== Protein levels in human HEK293 Flp-In T-REx cells expressing a mitochondria-stalling ATP5MG-tFT fusion, a cytosolic tFT control, or no fusion ==

HEK293 Flp-In T-REx cells were induced with tetracycline for 24 hours to express ATP5MG, a small subunit of mitochondrial ATP synthase, fused to a tandem fluorescent timer made of mCherry and superfolder GFP. The very stable superfolder GFP cannot be unfolded for import, so the fusion stalls in the mitochondrial import machinery and partly blocks it. Comparison cells expressed a timer fusion that is not sent to mitochondria (ILE-Deg-tFT) or were parental cells without any fusion. Cells were crosslinked with formaldehyde before lysis in NP-40 buffer, and only the soluble part of the lysate was analysed.

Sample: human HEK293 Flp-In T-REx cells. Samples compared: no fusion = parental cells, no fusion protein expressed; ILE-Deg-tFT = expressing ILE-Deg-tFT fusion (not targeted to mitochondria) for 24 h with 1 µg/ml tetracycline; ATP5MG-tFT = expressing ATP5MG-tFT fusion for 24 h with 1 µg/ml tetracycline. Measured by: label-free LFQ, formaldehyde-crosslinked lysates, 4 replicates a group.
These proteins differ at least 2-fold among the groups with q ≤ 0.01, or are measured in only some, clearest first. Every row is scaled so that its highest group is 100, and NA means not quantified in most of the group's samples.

CBS: no fusion = 38, ILE-Deg-tFT = 9, ATP5MG-tFT = 100; BORCS6: no fusion = 100, ILE-Deg-tFT = NA, ATP5MG-tFT = 23; PDF: no fusion = 100, ILE-Deg-tFT = 90, ATP5MG-tFT = 25; TRIM4: no fusion = 80, ILE-Deg-tFT = 29, ATP5MG-tFT = 100; DNPEP: no fusion = 50, ILE-Deg-tFT = 26, ATP5MG-tFT = 100; CD47: no fusion = 29, ILE-Deg-tFT = 60, ATP5MG-tFT = 100; CTSZ: no fusion = 32, ILE-Deg-tFT = NA, ATP5MG-tFT = 100; TPBG: no fusion = 22, ILE-Deg-tFT = 100, ATP5MG-tFT = 36; PCK2: no fusion = 39, ILE-Deg-tFT = 41, ATP5MG-tFT = 100; CDC42EP1: no fusion = 35, ILE-Deg-tFT = 45, ATP5MG-tFT = 100; SBF1: no fusion = 96, ILE-Deg-tFT = 100, ATP5MG-tFT = 31.
CERS1: no fusion = 42, ILE-Deg-tFT = 44, ATP5MG-tFT = 100; NDUFB1: no fusion = 100, ILE-Deg-tFT = 67, ATP5MG-tFT = 39; PSAT1: no fusion = 38, ILE-Deg-tFT = 47, ATP5MG-tFT = 100; DPYSL3: no fusion = 67, ILE-Deg-tFT = 49, ATP5MG-tFT = 100; MSN: no fusion = 60, ILE-Deg-tFT = 39, ATP5MG-tFT = 100; ATP5MK: no fusion = 100, ILE-Deg-tFT = 47, ATP5MG-tFT = 37; NDUFB11: no fusion = 83, ILE-Deg-tFT = 100, ATP5MG-tFT = 43; WDFY1: no fusion = 100, ILE-Deg-tFT = 82, ATP5MG-tFT = 44; NUCB1: no fusion = 66, ILE-Deg-tFT = 100, ATP5MG-tFT = 40; PRKCD: no fusion = 100, ILE-Deg-tFT = NA, ATP5MG-tFT = 42; MRPL28: no fusion = 92, ILE-Deg-tFT = 100, ATP5MG-tFT = 43.
TMED3: no fusion = 68, ILE-Deg-tFT = 100, ATP5MG-tFT = 49; EFNB1: no fusion = 71, ILE-Deg-tFT = 48, ATP5MG-tFT = 100; NDUFA6: no fusion = 100, ILE-Deg-tFT = 46, ATP5MG-tFT = 78; NUB1: no fusion = 100, ILE-Deg-tFT = 47, ATP5MG-tFT = 69.

Cystathionine beta-synthase, phosphoserine aminotransferase and mitochondrial PEPCK (PCK2) all peak in cells carrying the stalled ATP5MG fusion. These are amino-acid metabolism genes typically switched on by ATF4 during the integrated stress response, which mitochondrial import stress is known to trigger. Several small inner-membrane subunits of complex I and ATP synthase (NDUFB1, NDUFB11, ATP5MK) are lowest in the same cells, in line with impaired import of nuclear-encoded mitochondrial proteins.